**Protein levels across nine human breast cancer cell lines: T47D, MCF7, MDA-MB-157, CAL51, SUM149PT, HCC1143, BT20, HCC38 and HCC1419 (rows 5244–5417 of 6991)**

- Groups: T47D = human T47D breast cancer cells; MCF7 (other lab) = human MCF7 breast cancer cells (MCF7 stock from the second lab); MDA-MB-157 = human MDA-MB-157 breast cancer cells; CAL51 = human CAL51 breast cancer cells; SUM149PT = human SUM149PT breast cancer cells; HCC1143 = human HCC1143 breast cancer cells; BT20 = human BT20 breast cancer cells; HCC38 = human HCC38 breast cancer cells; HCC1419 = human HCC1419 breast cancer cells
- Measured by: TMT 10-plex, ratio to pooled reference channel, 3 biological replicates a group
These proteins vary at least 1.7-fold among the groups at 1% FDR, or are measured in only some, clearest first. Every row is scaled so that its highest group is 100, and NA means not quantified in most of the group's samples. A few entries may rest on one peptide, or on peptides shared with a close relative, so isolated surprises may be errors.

| Gene | T47D | MCF7 (other lab) | MDA-MB-157 | CAL51 | SUM149PT | HCC1143 | BT20 | HCC38 | HCC1419 |
| --- | --- | --- | --- | --- | --- | --- | --- | --- | --- |
| PACC1 | 85 | 40 | 60 | 39 | 69 | 100 | 98 | 59 | 54 |
| RNF113A | 49 | 98 | 90 | 53 | 66 | 74 | 100 | 58 | 69 |
| DR1 | 66 | 46 | 81 | 70 | 77 | 71 | 69 | 100 | 68 |
| BLOC1S3 | 89 | 74 | 55 | 48 | 60 | 61 | 58 | 58 | 100 |
| NAALADL2 | 68 | 100 | 38 | 47 | 49 | 67 | 37 | 49 | 74 |
| CLPTM1L | 83 | 69 | 88 | 56 | 55 | 61 | 98 | 100 | 73 |
| DOT1L | 66 | 65 | 59 | 100 | 67 | 60 | 86 | 74 | 55 |
| GALNS | 74 | 90 | 55 | 56 | 65 | 82 | 100 | 96 | 58 |
| WDR26 | 83 | 61 | 89 | 54 | 76 | 55 | 81 | 80 | 100 |
| SEC13 | 69 | 69 | 80 | 62 | 54 | 68 | 61 | 76 | 100 |
| DBNL | 100 | 76 | 85 | 57 | 59 | 75 | 71 | 55 | 73 |
| MEGF9 | 86 | 52 | 45 | 74 | 48 | 50 | 46 | 49 | 100 |
| PELO | 82 | 68 | 65 | 67 | 55 | 59 | 66 | 100 | 89 |
| ANKHD1 | 72 | 91 | 90 | 81 | 100 | 55 | 66 | 80 | 47 |
| FUNDC2 | 56 | 100 | 98 | 65 | 96 | 65 | 72 | 62 | 99 |
| VRK1 | 65 | 87 | 93 | 100 | 88 | 74 | 64 | 93 | 56 |
| SBF1 | 79 | 63 | 81 | 62 | 64 | 100 | 55 | 77 | 87 |
| ELP6 | 100 | 64 | 62 | 75 | 61 | 71 | 75 | 52 | 54 |
| RAD23B | 91 | 80 | 57 | 58 | 61 | 65 | 100 | 60 | 81 |
| TK2 | 71 | 46 | 66 | 46 | 100 | 53 | 89 | 57 | 71 |
| TCTN1 | 81 | 78 | 57 | 100 | 45 | 57 | 28 | 64 | 58 |
| SNX13 | 86 | 64 | 96 | 62 | 58 | 55 | 71 | 56 | 100 |
| ZMYND8 | 60 | 100 | 58 | 68 | 66 | 73 | 77 | 55 | 68 |
| N4BP1 | 67 | 68 | 53 | 67 | 62 | 52 | 91 | 100 | 74 |
| STRAP | 82 | 55 | 61 | 78 | 100 | 69 | 90 | 86 | 73 |
| C5AR2 | 98 | 100 | 42 | 50 | 30 | 37 | 46 | 29 | 78 |
| SPC24 | 71 | 88 | 85 | 79 | 94 | 76 | 100 | 80 | 51 |
| GCC2 | 67 | 76 | 64 | 65 | 66 | 54 | 77 | 74 | 100 |
| UBAP2 | 71 | 65 | 69 | 73 | 73 | 95 | 100 | 83 | 55 |
| LAMB2 | 83 | 78 | 68 | 100 | 79 | 66 | 75 | 53 | 65 |
| CIZ1 | 75 | 80 | 85 | 80 | 100 | 61 | 65 | 52 | 67 |
| FXYD3 | 31 | 100 | 16 | 30 | 56 | 35 | 26 | 25 | 89 |
| SNX8 | 100 | 73 | 93 | 57 | 72 | 57 | 95 | 73 | 71 |
| COX14 | 85 | 100 | 54 | 57 | 60 | 55 | 71 | 52 | 67 |
| VPS26C | 74 | 66 | 100 | 83 | 53 | 98 | 91 | 82 | 52 |
| GTPBP8 | 79 | 56 | 61 | 93 | 78 | 76 | 100 | 82 | 54 |
| NOA1 | 78 | 75 | 68 | 100 | 55 | 89 | 83 | 76 | 97 |
| ABLIM3 | 31 | 29 | 55 | 23 | 100 | 47 | 70 | 73 | 25 |
| ELL3 | 100 | 41 | 37 | 38 | 31 | 43 | 36 | 34 | 61 |
| SETD6 | 94 | 93 | 50 | 78 | 91 | 80 | 100 | 92 | 87 |
| FBXO42 | 55 | 51 | 79 | 61 | 54 | 43 | 60 | 100 | 49 |
| NPM1 | 100 | 93 | 100 | 91 | 96 | 79 | 78 | 85 | 55 |
| RPTOR | 74 | 54 | 100 | 55 | 67 | 68 | 64 | 64 | 70 |
| TBRG4 | 100 | 71 | 82 | 67 | 69 | 61 | 70 | 51 | 87 |
| MORF4L2 | 63 | 100 | 58 | 53 | 50 | 62 | 58 | 61 | 70 |
| WEE1 | 50 | 52 | 53 | 82 | 60 | 87 | 100 | 55 | 71 |
| SH2D3A | 76 | 54 | 51 | 48 | 74 | 82 | 100 | 71 | 82 |
| HSPBP1 | 66 | 61 | 100 | 55 | 58 | 79 | 68 | 82 | 67 |
| MOCS1 | 55 | 100 | 91 | 52 | 37 | 51 | 42 | 54 | 55 |
| ARL13B | 62 | 80 | 75 | 94 | 75 | 100 | 50 | 62 | 60 |
| RASA2 | 75 | 54 | 84 | 90 | 100 | 85 | 83 | 84 | 71 |
| USP28 | 84 | 55 | 72 | 100 | 99 | 61 | 92 | 88 | 60 |
| LSM1 | 56 | 58 | 87 | 74 | 52 | 71 | 52 | 100 | 77 |
| PPP2CB | 56 | 47 | 49 | 75 | 59 | 70 | 66 | 54 | 100 |
| SLC4A11 | 35 | 35 | 48 | 40 | 57 | 100 | 38 | 48 | 45 |
| CCNA2 | 51 | 47 | 63 | 79 | 100 | 53 | 72 | 58 | 46 |
| CCDC88C | 67 | 84 | 51 | 93 | 67 | 100 | 48 | 63 | 56 |
| NOL8 | 56 | 89 | 86 | 94 | 100 | 99 | 88 | 83 | 67 |
| EPHB4 | 54 | 100 | 65 | 66 | 69 | 80 | 47 | 57 | 71 |
| MKKS | 48 | 72 | 46 | 63 | 100 | 63 | 50 | 59 | 44 |
| RPAP1 | 100 | 54 | 73 | 77 | 70 | 67 | 74 | 62 | 72 |
| TBCE | 94 | 60 | 100 | 57 | 83 | 67 | 67 | 63 | 63 |
| AP3M1 | 97 | 73 | 63 | 72 | 53 | 70 | 80 | 73 | 100 |
| ARL1 | 85 | 71 | 65 | 53 | 61 | 57 | 82 | 72 | 100 |
| PITPNA | 85 | 80 | 88 | 72 | 96 | 83 | 100 | 75 | 55 |
| AP1S1 | 60 | 100 | 47 | 46 | 58 | 58 | 96 | 39 | 94 |
| ARF6 | 100 | 86 | 64 | 55 | 65 | 83 | 63 | 78 | 73 |
| CDYL | 53 | 100 | 65 | 66 | 76 | 65 | 92 | 71 | 67 |
| FAN1 | 77 | 54 | 54 | 56 | 63 | 43 | 100 | 49 | 53 |
| SP140L | 49 | 56 | 73 | 66 | 57 | 51 | 95 | 100 | 50 |
| GBE1 | 52 | 61 | 60 | 67 | 57 | 100 | 75 | 75 | 64 |
| COPS7B | 76 | 58 | 100 | 81 | 59 | 64 | 55 | 78 | 67 |
| RABEPK | 99 | 57 | 70 | 67 | 74 | 57 | 63 | 75 | 100 |
| CHD7 | 86 | 100 | 70 | 82 | 82 | 70 | 58 | 56 | 62 |
| MBLAC2 | 64 | 65 | 55 | 100 | 80 | 50 | 73 | 52 | 81 |
| RFX5 | 100 | 81 | 70 | 57 | 77 | 82 | 56 | 70 | 57 |
| GTF2E1 | 62 | 71 | 56 | 100 | 78 | 68 | 56 | 77 | 59 |
| GINS2 | 76 | 73 | 57 | 90 | 100 | 73 | 68 | 91 | 49 |
| MFN1 | 83 | 65 | 60 | 56 | 93 | 76 | 71 | 100 | 82 |
| ERCC6L | 61 | 68 | 67 | 83 | 89 | 100 | 74 | 73 | 55 |
| SRP14 | 97 | 85 | 100 | 99 | 99 | 74 | 86 | 57 | 66 |
| KLHDC7A | 100 | 34 | 41 | 39 | 37 | 35 | 29 | 35 | 43 |
| TXN2 | 88 | 66 | 92 | 74 | 52 | 66 | 60 | 49 | 100 |
| HDDC2 | 70 | 98 | 68 | 100 | 51 | 64 | 62 | 68 | 78 |
| YAP1 | 100 | 53 | 80 | 90 | 71 | 84 | 79 | 68 | 61 |
| TIPRL | 100 | 56 | 95 | 70 | 89 | 86 | 88 | 81 | 62 |
| CCDC134 | 91 | 56 | 67 | 73 | 56 | 100 | 68 | 83 | 100 |
| PARP12 | 79 | 60 | 86 | 52 | 65 | 67 | 100 | 89 | 90 |
| ZNF280D | 71 | 76 | 76 | 100 | 48 | 87 | 64 | 55 | 70 |
| IFT80 | 76 | 66 | 43 | 85 | 59 | 75 | 83 | 100 | 53 |
| HAGHL | 100 | 79 | 70 | 35 | 39 | 48 | 54 | 60 | 43 |
| KAT2B | 75 | 100 | 72 | 100 | 42 | 56 | 67 | 53 | 95 |
| PFDN5 | 63 | 69 | 86 | 56 | 100 | 60 | 82 | 78 | 60 |
| BCL2L1 | 92 | 50 | 57 | 77 | 73 | 83 | 68 | 92 | 100 |
| WDR37 | 100 | 78 | 75 | 60 | 52 | 75 | 47 | 86 | 83 |
| VWA1 | 99 | 64 | 100 | 49 | 43 | 70 | 53 | 79 | 62 |
| BRD7 | 82 | 90 | 59 | 100 | 73 | 65 | 68 | 56 | 72 |
| SRPK1 | 57 | 64 | 60 | 94 | 96 | 77 | 100 | 69 | 65 |
| ATN1 | 50 | 77 | 48 | 66 | 99 | 77 | 100 | 87 | 72 |
| DUT | 100 | 81 | 57 | 90 | 96 | 93 | 88 | 77 | 56 |
| MYBL2 | 61 | 75 | 72 | 98 | 79 | 73 | 100 | 81 | 50 |
| KAT7 | 70 | 83 | 55 | 74 | 66 | 69 | 58 | 60 | 100 |
| GTPBP6 | 63 | 99 | 100 | 80 | 61 | 47 | 58 | 49 | 72 |
| TRMT11 | 75 | 60 | 52 | 73 | 95 | 49 | 62 | 100 | 48 |
| RACGAP1 | 73 | 88 | 76 | 75 | 89 | 86 | 100 | 97 | 55 |
| SLC66A2 | 34 | 26 | 40 | 47 | 34 | 100 | 41 | 46 | 45 |
| ZER1 | 100 | 79 | 67 | 52 | 50 | 70 | 72 | 62 | 80 |
| NPAT | 80 | 60 | 61 | 93 | 100 | 88 | 92 | 90 | 50 |
| POLRMT | 73 | 55 | 70 | 100 | 69 | 73 | 56 | 67 | 62 |
| FER | 66 | 49 | 72 | 95 | 70 | 55 | 67 | 100 | 58 |
| TATDN1 | 90 | 94 | 98 | 71 | 98 | 75 | 56 | 100 | 96 |
| GPATCH11 | 62 | 63 | 87 | 80 | 60 | 58 | 100 | 62 | 50 |
| TNFRSF1A | 43 | 72 | 58 | 63 | 73 | 51 | 59 | 65 | 100 |
| BLOC1S2 | 100 | 83 | 62 | 90 | 59 | 61 | 57 | 70 | 76 |
| PTPRJ | 59 | 71 | 62 | 100 | 62 | 55 | 99 | 96 | 90 |
| YWHAE | 67 | 73 | 63 | 63 | 78 | 75 | 100 | 55 | 57 |
| MED25 | 95 | 89 | 46 | 100 | 93 | 100 | 86 | 89 | 84 |
| DOCK7 | 55 | 61 | 78 | 100 | 71 | 69 | 73 | 77 | 56 |
| NPLOC4 | 73 | 70 | 100 | 57 | 94 | 64 | 67 | 90 | 87 |
| MAP2K5 | 100 | 57 | 83 | 62 | 47 | 56 | 64 | 46 | 63 |
| CCNDBP1 | 100 | 60 | 85 | 60 | 85 | 91 | 73 | 76 | 43 |
| MTDH | 84 | 79 | 96 | 57 | 75 | 57 | 68 | 82 | 100 |
| CARD14 | 100 | 39 | 41 | 30 | 28 | 44 | 43 | 40 | 34 |
| PEBP1 | 89 | 90 | 65 | 64 | 56 | 64 | 73 | 69 | 100 |
| SYBU | 37 | 47 | 52 | 38 | 50 | 55 | 65 | 47 | 100 |
| PPP2R2A | 75 | 73 | 52 | 82 | 83 | 65 | 67 | 68 | 100 |
| GOLM2 | 97 | 68 | 73 | 62 | 61 | 71 | 100 | 58 | 91 |
| LARS1 | 100 | 60 | 94 | 66 | 81 | 75 | 62 | 74 | 57 |
| C12orf57 | 51 | 100 | 100 | 83 | 84 | 75 | 83 | 84 | 92 |
| STRN3 | 57 | 75 | 69 | 85 | 58 | 88 | 82 | 98 | 100 |
| MARK4 | 45 | 62 | 47 | 76 | 41 | 100 | 50 | 78 | 69 |
| SLC25A1 | 90 | 80 | 66 | 57 | 87 | 63 | 60 | 63 | 100 |
| SASS6 | 59 | 58 | 64 | 88 | 96 | 76 | 77 | 100 | 63 |
| CTNND1 | 100 | 57 | 62 | 65 | 86 | 68 | 79 | 89 | 88 |
| MXRA8 | 76 | 44 | 100 | 81 | 46 | 50 | 41 | 38 | 54 |
| FBXW5 | 82 | 60 | 60 | 61 | 44 | 68 | 70 | 65 | 100 |
| PIKFYVE | 49 | 50 | 100 | 79 | 68 | 78 | 57 | 83 | 71 |
| EBP | 66 | 72 | 74 | 48 | 100 | 53 | 60 | 50 | 62 |
| TRMT1L | 87 | 79 | 100 | 98 | 96 | 64 | 69 | 57 | 93 |
| NFS1 | 100 | 64 | 79 | 60 | 56 | 66 | 66 | 72 | 90 |
| FKBP3 | 93 | 92 | 84 | 66 | 88 | 93 | 60 | 100 | 57 |
| TOE1 | 72 | 55 | 80 | 99 | 98 | 68 | 100 | 94 | 81 |
| KLHL7 | 88 | 46 | 100 | 87 | 68 | 70 | 73 | 77 | 71 |
| MYB | 60 | 100 | 35 | 40 | 40 | 46 | 44 | 35 | 79 |
| RCHY1 | 78 | 53 | 57 | 95 | 100 | 56 | 82 | 67 | 51 |
| CASP6 | 57 | 74 | 71 | 71 | 70 | 51 | 63 | 100 | 74 |
| FAM162A | 80 | 79 | 47 | 75 | 68 | 59 | 69 | 53 | 100 |
| PDRG1 | 61 | 60 | 84 | 79 | 100 | 67 | 79 | 90 | 53 |
| AMOTL2 | 96 | 56 | 74 | 79 | 73 | 64 | 89 | 100 | 58 |
| AP3S2 | 64 | 48 | 47 | 39 | 41 | 56 | 86 | 39 | 100 |
| ZFPM1 | 58 | 86 | 53 | 60 | 58 | 54 | 100 | 48 | 44 |
| TXNL4B | 87 | 68 | 55 | 52 | 84 | 54 | 100 | 59 | 46 |
| LDOC1 | 46 | 47 | 74 | 100 | 44 | 42 | 42 | 57 | 45 |
| LRRC8A | 59 | 53 | 62 | 57 | 100 | 99 | 71 | 63 | 50 |
| RPP40 | 84 | 96 | 100 | 82 | 88 | 79 | 78 | 92 | 50 |
| SUCO | 73 | 86 | 63 | 51 | 61 | 59 | 100 | 78 | 100 |
| SEPSECS | 82 | 72 | 59 | 54 | 72 | 71 | 89 | 60 | 100 |
| POLDIP3 | 58 | 56 | 78 | 86 | 73 | 100 | 71 | 83 | 75 |
| ABCB7 | 69 | 58 | 56 | 62 | 79 | 92 | 59 | 100 | 70 |
| MFN2 | 57 | 64 | 89 | 63 | 100 | 60 | 77 | 80 | 84 |
| TRIB3 | 41 | 53 | 31 | 34 | 32 | 58 | 44 | 57 | 100 |
| SIK3 | 85 | 55 | 87 | 88 | 71 | 90 | 100 | 88 | 67 |
| WDR55 | 100 | 48 | 64 | 53 | 51 | 50 | 44 | 50 | 47 |
| MTMR4 | 64 | 100 | 62 | 74 | 45 | 59 | 55 | 56 | 56 |
| SLX9 | 59 | 78 | 83 | 100 | 68 | 90 | 73 | 72 | 50 |
| TANGO6 | 65 | 55 | 96 | 100 | 72 | 78 | 91 | 91 | 60 |
| OXSM | 100 | 60 | 62 | 52 | 51 | 49 | 47 | 48 | 72 |
| ZFYVE16 | 61 | 82 | 57 | 100 | 65 | 75 | 91 | 78 | 91 |
| CBLB | 48 | 64 | 100 | 64 | 64 | 53 | 66 | 52 | 76 |
| PUM2 | 59 | 95 | 79 | 74 | 61 | 64 | 98 | 57 | 100 |
| NID2 | 35 | 24 | 41 | 33 | 100 | 37 | 53 | 42 | 44 |
| RDH11 | 82 | 77 | 100 | 59 | 69 | 75 | 53 | 67 | 81 |
| ZFC3H1 | 100 | 60 | 63 | 62 | 68 | 77 | 54 | 88 | 59 |
| CCDC51 | 100 | 67 | 54 | 63 | 68 | 65 | 63 | 51 | 82 |